# Proteins in serum-free conditioned medium from three human lung adenocarcinoma cell lines (NCI-H23, NCI-H1437, NCI-H1975) (1 to 255 of 1530)

Human non-small cell lung cancer cell lines NCI-H23, NCI-H1437 and NCI-H1975 were grown in serum-containing medium, washed, and left to condition serum-free medium for 24 hours. The collected medium was cleared of cells and concentrated, and its protein content was measured by label-free data-independent mass spectrometry. These secretomes were studied because tumour-conditioned media can push endothelial cells toward a partly mesenchymal state (endothelial-to-mesenchymal transition).

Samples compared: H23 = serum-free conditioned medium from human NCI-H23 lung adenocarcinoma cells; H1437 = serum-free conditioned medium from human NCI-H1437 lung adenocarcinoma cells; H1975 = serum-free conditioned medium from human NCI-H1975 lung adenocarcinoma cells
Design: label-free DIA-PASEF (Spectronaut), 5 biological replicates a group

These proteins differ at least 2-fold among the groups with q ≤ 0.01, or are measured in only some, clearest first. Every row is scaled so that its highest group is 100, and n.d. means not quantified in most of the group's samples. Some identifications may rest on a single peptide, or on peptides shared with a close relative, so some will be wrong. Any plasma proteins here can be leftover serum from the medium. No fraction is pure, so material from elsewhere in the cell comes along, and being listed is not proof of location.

gene name,accession,protein,H23,H1437,H1975
RARRES1,P49788,Retinoic acid receptor responder protein 1,<1,100,<1
TGFBI,Q15582,Transforming growth factor-beta-induced protein ig-h3,<1,23,100
S100A13,Q99584,Protein S100-A13,<1,100,44
LGALS3BP,Q08380,Galectin-3-binding protein,<1,35,100
SMOC1,Q9H4F8,SPARC-related modular calcium-binding protein 1,<1,100,<1
SPINT1,O43278,Kunitz-type protease inhibitor 1,<1,100,24
KYNU,Q16719,Kynureninase,<1,100,3
S100P,P25815,Protein S100-P,n.d.,100,<1
NQO1,P15559,NAD(P)H dehydrogenase [quinone] 1,12,100,2
PLAU,P00749,Urokinase-type plasminogen activator,6,1,100
CXCL1,P09341,Growth-regulated alpha protein,100,12,<1
CTSC,P53634,Dipeptidyl peptidase 1,1,100,11
AKR1C1,Q04828,Aldo-keto reductase family 1 member C1,1,100,1
AKR1B10,O60218,Aldo-keto reductase family 1 member B10,3,100,2
CP,P00450,Ceruloplasmin,2,100,<1
TFF1,P04155,Trefoil factor 1,n.d.,100,<1
LCN2,P80188,Neutrophil gelatinase-associated lipocalin,n.d.,100,<1
GSTM2,P28161,Glutathione S-transferase Mu 2,11,100,2
SECTM1,Q8WVN6,Secreted and transmembrane protein 1,2,100,4
SERPINB1,P30740,Leukocyte elastase inhibitor,4,60,100
SEMA7A,O75326,Semaphorin-7A,1,3,100
ANXA3,P12429,Annexin A3,2,7,100
UGDH,O60701,UDP-glucose 6-dehydrogenase,4,100,14
SLPI,P03973,Antileukoproteinase,n.d.,100,<1
CTSL,P07711,Procathepsin L,2,100,7
PCDH1,Q08174,Protocadherin-1,2,100,85
IGFBP5,P24593,Insulin-like growth factor-binding protein 5,1,100,4
SPARC,P09486,SPARC,1,1,100
SPOCK2,Q92563,Testican-2,100,7,1
AKR1C3,P42330,Aldo-keto reductase family 1 member C3,2,100,2
IGFBP6,P24592,Insulin-like growth factor-binding protein 6,<1,1,100
AKAP12,Q02952,A-kinase anchor protein 12,100,6,4
LAMC2,Q13753,Laminin subunit gamma-2,2,30,100
CREG1,O75629,Protein CREG1,2,100,2
SIAE,Q9HAT2,Sialate O-acetylesterase,3,100,25
CTHRC1,Q96CG8,Collagen triple helix repeat-containing protein 1,1,2,100
LRG1,P02750,Leucine-rich alpha-2-glycoprotein,2,57,100
VASN,Q6EMK4,Vasorin,3,100,22
FSTL4,Q6MZW2,Follistatin-related protein 4,3,100,1
CES1,P23141,Liver carboxylesterase 1,<1,100,1
CDH3,P22223,Cadherin-3,4,25,100
FUCA2,Q9BTY2,Plasma alpha-L-fucosidase,3,32,100
ME1,P48163,NADP-dependent malic enzyme,5,100,21
HSPB1,P04792,Heat shock protein beta-1,25,6,100
LFNG,Q8NES3,"Beta-1,3-N-acetylglucosaminyltransferase lunatic fringe",1,80,100
UPP1,Q16831,Uridine phosphorylase 1,21,4,100
CPPED1,Q9BRF8,Serine/threonine-protein phosphatase CPPED1,22,5,100
ALCAM,Q13740,CD166 antigen,7,75,100
CPA4,Q9UI42,Carboxypeptidase A4,3,11,100
G6PD,P11413,Glucose-6-phosphate 1-dehydrogenase,7,100,20
CST6,Q15828,Cystatin-M,n.d.,4,100
EPHB3,P54753,Ephrin type-B receptor 3,5,100,21
IGFBP4,P22692,Insulin-like growth factor-binding protein 4,2,100,6
VIM,P08670,Vimentin,100,5,56
CPE,P16870,Carboxypeptidase E,2,100,3
SERPINE1,P05121,Plasminogen activator inhibitor 1,2,2,100
LGALS3,P17931,Galectin-3,7,100,28
ATP1B1,P05026,Sodium/potassium-transporting ATPase subunit beta-1,6,100,42
PTX3,P26022,Pentraxin-related protein PTX3,100,3,3
KRT19,P08727,"Keratin, type I cytoskeletal 19",3,47,100
PTGFRN,Q9P2B2,Prostaglandin F2 receptor negative regulator,4,100,19
LXN,Q9BS40,Latexin,n.d.,100,4
STARD10,Q9Y365,START domain-containing protein 10,6,100,7
FN1,P02751,Fibronectin,3,7,100
AMIGO2,Q86SJ2,Amphoterin-induced protein 2,2,100,25
FHL1,Q13642,Four and a half LIM domains protein 1,100,n.d.,3
AKR1B15,C9JRZ8,Aldo-keto reductase family 1 member B15,3,100,4
PGD,P52209,"6-phosphogluconate dehydrogenase, decarboxylating",9,100,12
LTBP1,Q14766,Latent-transforming growth factor beta-binding protein 1,4,100,63
ASL,P04424,Argininosuccinate lyase,10,12,100
PCSK9,Q8NBP7,Proprotein convertase subtilisin/kexin type 9,n.d.,100,1
GSTM3,P21266,Glutathione S-transferase Mu 3,26,100,7
PRSS23,O95084,Serine protease 23,4,100,99
KIF5A,Q12840,Kinesin heavy chain isoform 5A,3,100,5
CTSH,P09668,Pro-cathepsin H,2,100,40
DCBLD2,Q96PD2,"Discoidin, CUB and LCCL domain-containing protein 2",7,8,100
LGMN,Q99538,Legumain,3,100,60
ASAH1,Q13510,Acid ceramidase,5,100,27
CFB,P00751,Complement factor B,6,4,100
CDH1,P12830,Cadherin-1,8,67,100
SRPX2,O60687,Sushi repeat-containing protein SRPX2,3,85,100
LIMA1,Q9UHB6,LIM domain and actin-binding protein 1,49,10,100
ICAM1,P05362,Intercellular adhesion molecule 1,100,7,33
MUC5AC,P98088,Mucin-5AC,3,100,7
FAM3C,Q92520,Protein FAM3C,5,10,100
PRSS8,Q16651,Prostasin,n.d.,100,5
ASPH,Q12797,Aspartyl/asparaginyl beta-hydroxylase,9,100,21
FAM107B,Q9H098,Protein FAM107B,7,100,14
PHGDH,O43175,D-3-phosphoglycerate dehydrogenase,5,100,25
LYPD3,O95274,Ly6/PLAUR domain-containing protein 3,4,100,52
AGR2,O95994,Anterior gradient protein 2 homolog,4,100,5
BMP1,P13497,Bone morphogenetic protein 1,3,40,100
LAMB1,P07942,Laminin subunit beta-1,32,100,3
MET,P08581,Hepatocyte growth factor receptor,6,35,100
SRXN1,Q9BYN0,Sulfiredoxin-1,10,100,14
FSTL1,Q12841,Follistatin-related protein 1,4,4,100
STK26,Q9P289,Serine/threonine-protein kinase 26,43,100,8
B4GALT1,P15291,"Beta-1,4-galactosyltransferase 1",2,100,75
SLC7A5,Q01650,Large neutral amino acids transporter small subunit 1,8,100,34
ISYNA1,Q9NPH2,Inositol-3-phosphate synthase 1,100,n.d.,7
S100A8,P05109,Protein S100-A8,n.d.,100,3
DNAJB11,Q9UBS4,DnaJ homolog subfamily B member 11,11,100,45
CD14,P08571,Monocyte differentiation antigen CD14,2,100,6
PRDX2,P32119,Peroxiredoxin-2,9,100,39
CFD,P00746,Complement factor D,3,100,3
SERPINB5,P36952,Serpin B5,9,100,66
SLIT1,O75093,Slit homolog 1 protein,5,11,100
GOLM1,Q8NBJ4,Golgi membrane protein 1,5,100,66
CAVIN3,Q969G5,Caveolae-associated protein 3,4,9,100
PTPRU,Q92729,Receptor-type tyrosine-protein phosphatase U,4,100,n.d.
CTSS,P25774,Cathepsin S,4,51,100
LGALS1,P09382,Galectin-1,31,14,100
NPC2,P61916,NPC intracellular cholesterol transporter 2,5,18,100
AZGP1,P25311,Zinc-alpha-2-glycoprotein,3,100,5
GLRX,P35754,Glutaredoxin-1,9,100,7
SIRPA,P78324,Tyrosine-protein phosphatase non-receptor type substrate 1,8,41,100
TSKU,Q8WUA8,Tsukushi,3,100,29
PLOD2,O00469,"Procollagen-lysine,2-oxoglutarate 5-dioxygenase 2",7,100,54
FURIN,P09958,Furin,2,100,7
ISG15,P05161,Ubiquitin-like protein ISG15,51,9,100
FBP1,P09467,"Fructose-1,6-bisphosphatase 1",11,100,5
ST3GAL4,Q11206,"CMP-N-acetylneuraminate-beta-galactosamide-alpha-2,3-sialyltransferase 4",6,100,7
B2M,P61769,Beta-2-microglobulin,8,100,61
SORT1,Q99523,Sortilin,7,100,13
NRP1,O14786,Neuropilin-1,6,63,100
CRYZ,Q08257,Quinone oxidoreductase,100,13,11
SERPINE2,P07093,Glia-derived nexin,3,100,9
CKB,P12277,Creatine kinase B-type,100,9,28
MVP,Q14764,Major vault protein,26,12,100
MUC1,P15941,Mucin-1,10,100,10
GOLM2,Q6P4E1,Protein GOLM2,8,100,21
VCAN,P13611,Versican core protein,4,10,100
GALNT7,Q86SF2,N-acetylgalactosaminyltransferase 7,5,100,48
ADA,P00813,Adenosine deaminase,100,14,16
B3GNT3,Q9Y2A9,"N-acetyllactosaminide beta-1,3-N-acetylglucosaminyltransferase 3",5,80,100
SLC2A3,P11169,"Solute carrier family 2, facilitated glucose transporter member 3",100,n.d.,7
QPRT,Q15274,Nicotinate-nucleotide pyrophosphorylase [carboxylating],13,100,8
EXT1,Q16394,Exostosin-1,3,100,41
EPHA2,P29317,Ephrin type-A receptor 2,100,13,67
GNG10,P50151,Guanine nucleotide-binding protein G(I)/G(S)/G(O) subunit gamma-10,9,16,100
FSCN1,Q16658,Fascin,67,15,100
BGN,P21810,Biglycan,100,12,6
MAN1A1,P33908,"Mannosyl-oligosaccharide 1,2-alpha-mannosidase IA",6,100,69
EDN1,P05305,Endothelin-1,n.d.,100,4
S100A16,Q96FQ6,Protein S100-A16,n.d.,100,9
GCLM,P48507,Glutamate--cysteine ligase regulatory subunit,19,100,15
LAMA3,Q16787,Laminin subunit alpha-3,10,58,100
SIL1,Q9H173,Nucleotide exchange factor SIL1,7,100,29
NAGLU,P54802,Alpha-N-acetylglucosaminidase,9,64,100
HMOX1,P09601,Heme oxygenase 1,12,100,92
NT5E,P21589,5'-nucleotidase,10,16,100
CRIP2,P52943,Cysteine-rich protein 2,11,10,100
ANXA1,P04083,Annexin A1,27,16,100
MDK,P21741,Midkine,3,5,100
ACYP2,P14621,Acylphosphatase-2,100,40,10
EPS8L2,Q9H6S3,Epidermal growth factor receptor kinase substrate 8-like protein 2,12,68,100
SEMA3E,O15041,Semaphorin-3E,7,100,55
CXADR,P78310,Coxsackievirus and adenovirus receptor,100,13,29
PDLIM1,O00151,PDZ and LIM domain protein 1,20,100,86
ASS1,P00966,Argininosuccinate synthase,8,100,30
TRIP13,Q15645,Pachytene checkpoint protein 2 homolog,16,100,39
SH3KBP1,Q96B97,SH3 domain-containing kinase-binding protein 1,10,32,100
PIR,O00625,Pirin,38,100,16
ALDOC,P09972,Fructose-bisphosphate aldolase C,18,39,100
SPP1,P10451,Osteopontin,10,100,28
PTGR1,Q14914,Prostaglandin reductase 1,25,100,16
CPNE3,O75131,Copine-3,15,71,100
NTN1,O95631,Netrin-1,5,n.d.,100
CA2,P00918,Carbonic anhydrase 2,16,100,n.d.
RCN2,Q14257,Reticulocalbin-2,40,100,15
SEC14L2,O76054,SEC14-like protein 2,22,8,100
NHSL3,Q9P206,NHS-like protein 3,17,100,90
PPP1R18,Q6NYC8,Phostensin,100,11,22
TRIM28,Q13263,Transcription intermediary factor 1-beta,28,15,100
FBXO2,Q9UK22,F-box only protein 2,100,37,11
PIN4,Q9Y237,Peptidyl-prolyl cis-trans isomerase NIMA-interacting 4,100,17,17
SLC31A1,O15431,High affinity copper uptake protein 1,11,100,23
HTATIP2,Q9BUP3,Protein HTATIP2,13,100,51
BCAM,P50895,Basal cell adhesion molecule,33,7,100
LAMA5,O15230,Laminin subunit alpha-5,5,100,22
HSPG2,P98160,Basement membrane-specific heparan sulfate proteoglycan core protein,4,100,30
GCNT3,O95395,"Beta-1,3-galactosyl-O-glycosyl-glycoprotein beta-1,6-N-acetylglucosaminyltransferase 3",4,100,5
ACP6,Q9NPH0,Lysophosphatidic acid phosphatase type 6,11,100,36
SNCG,O76070,Gamma-synuclein,n.d.,100,9
GNAI1,P63096,Guanine nucleotide-binding protein G(i) subunit alpha-1,24,8,100
HMGN4,O00479,High mobility group nucleosome-binding domain-containing protein 4,100,8,19
PAM,P19021,Peptidyl-glycine alpha-amidating monooxygenase,6,61,100
NAMPT,P43490,Nicotinamide phosphoribosyltransferase,16,100,52
CLU,P10909,Clusterin,9,100,4
PDCD10,Q9BUL8,Programmed cell death protein 10,46,100,14
EXT2,Q93063,Exostosin-2,5,100,52
EPHX1,P07099,Epoxide hydrolase 1,13,100,11
TES,Q9UGI8,Testin,19,41,100
COMT,P21964,Catechol O-methyltransferase,16,98,100
MARCKS,P29966,Myristoylated alanine-rich C-kinase substrate,32,20,100
PDXDC1,Q6P996,Pyridoxal-dependent decarboxylase domain-containing protein 1,12,100,50
CD276,Q5ZPR3,CD276 antigen,10,100,19
MATN2,O00339,Matrilin-2,10,100,9
GDF15,Q99988,Growth/differentiation factor 15,7,100,24
CRIP1,P50238,Cysteine-rich protein 1,100,50,8
ARRDC1,Q8N5I2,Arrestin domain-containing protein 1,12,100,70
SH3BGRL3,Q9H299,SH3 domain-binding glutamic acid-rich-like protein 3,100,23,98
IDUA,P35475,Alpha-L-iduronidase,11,100,15
PDCD6,O75340,Programmed cell death protein 6,19,100,29
SPINT2,O43291,Kunitz-type protease inhibitor 2,9,50,100
PTPRK,Q15262,Receptor-type tyrosine-protein phosphatase kappa,12,92,100
IDH1,O75874,Isocitrate dehydrogenase [NADP] cytoplasmic,17,100,47
COL18A1,P39060,Collagen alpha-1(XVIII) chain,8,100,81
HLA-C,P10321,"HLA class I histocompatibility antigen, C alpha chain",9,100,16
EPHB2,P29323,Ephrin type-B receptor 2,13,27,100
IDI1,Q13907,Isopentenyl-diphosphate Delta-isomerase 1,15,100,29
SQSTM1,Q13501,Sequestosome-1,12,100,52
TIGAR,Q9NQ88,"Fructose-2,6-bisphosphatase TIGAR",100,17,21
CELSR2,Q9HCU4,Cadherin EGF LAG seven-pass G-type receptor 2,19,100,14
NAPRT,Q6XQN6,Nicotinate phosphoribosyltransferase,55,100,17
TUBB6,Q9BUF5,Tubulin beta-6 chain,82,18,100
MAGEA4,P43358,Melanoma-associated antigen 4,100,15,n.d.
AGA,P20933,N(4)-(beta-N-acetylglucosaminyl)-L-asparaginase,7,100,55
SGSH,P51688,N-sulphoglucosamine sulphohydrolase,10,38,100
CTSD,P07339,Cathepsin D,12,63,100
CNN2,Q99439,Calponin-2,100,21,45
HEXIM1,O94992,Protein HEXIM1,100,35,19
CGB1/CGB3/CGB7/…,A6NKQ9,Choriogonadotropin subunit beta variant 1,5,n.d.,100
NEO1,Q92859,Neogenin,18,100,10
NES,P48681,Nestin,12,24,100
LYPD6B,Q8NI32,Ly6/PLAUR domain-containing protein 6B,7,100,n.d.
HMGB3,O15347,High mobility group protein B3,46,100,18
ANXA11,P50995,Annexin A11,15,100,85
CLEC11A,Q9Y240,C-type lectin domain family 11 member A,100,8,7
GAL,P22466,Galanin peptides,8,100,n.d.
FLNB,O75369,Filamin-B,20,49,100
ZYX,Q15942,Zyxin,100,19,63
ZNF660,Q6AZW8,Zinc finger protein 660,5,100,36
CILP2,Q8IUL8,Cartilage intermediate layer protein 2,10,13,100
CPS1,P31327,"Carbamoyl-phosphate synthase [ammonia], mitochondrial",20,100,35
EPS8,Q12929,Epidermal growth factor receptor kinase substrate 8,12,38,100
PIK3IP1,Q96FE7,Phosphoinositide-3-kinase-interacting protein 1,5,62,100
PC,P11498,"Pyruvate carboxylase, mitochondrial",16,100,34
PTPRS,Q13332,Receptor-type tyrosine-protein phosphatase S,8,100,39
FUT3,P21217,3-galactosyl-N-acetylglucosaminide 4-alpha-L-fucosyltransferase FUT3,n.d.,100,15
BST2,Q10589,Bone marrow stromal antigen 2,n.d.,100,13
METRNL,Q641Q3,Meteorin-like protein,6,100,44
LACTB2,Q53H82,Endoribonuclease LACTB2,23,99,100
QSOX1,O00391,Sulfhydryl oxidase 1,7,38,100
NMI,Q13287,N-myc-interactor,17,24,100
MENT,Q9BUN1,Protein MENT,7,100,15
ANXA6,P08133,Annexin A6,100,39,6
F11R,Q9Y624,Junctional adhesion molecule A,18,58,100
CALB2,P22676,Calretinin,n.d.,13,100
OAF,Q86UD1,Out at first protein homolog,6,100,67
VSIG10L,Q86VR7,V-set and immunoglobulin domain-containing protein 10-like,n.d.,100,13
MYADM,Q96S97,Myeloid-associated differentiation marker,28,17,100
CPVL,Q9H3G5,Probable serine carboxypeptidase CPVL,8,100,9
JUP,P14923,Junction plakoglobin,18,100,86
MSLN,Q13421,Mesothelin,n.d.,100,6

The NCI-H1437 medium is richest in the detoxifying enzymes NQO1, AKR1C1, AKR1C3, AKR1B10 and GSTM2, typical targets of the NRF2 antioxidant pathway, along with epithelial secreted proteins such as TFF1, LCN2, SLPI and S100P. The NCI-H1975 medium stands out for matrix and invasion-related proteins including TGFBI, SPARC, PLAU, IGFBP6 and SEMA7A, while the NCI-H23 medium is highest in the chemokine CXCL1 and testican-2 (SPOCK2). Conditioned media also carry intracellular proteins released from dying or damaged cells, so cytoplasmic enzymes such as PKM do not necessarily reflect active secretion.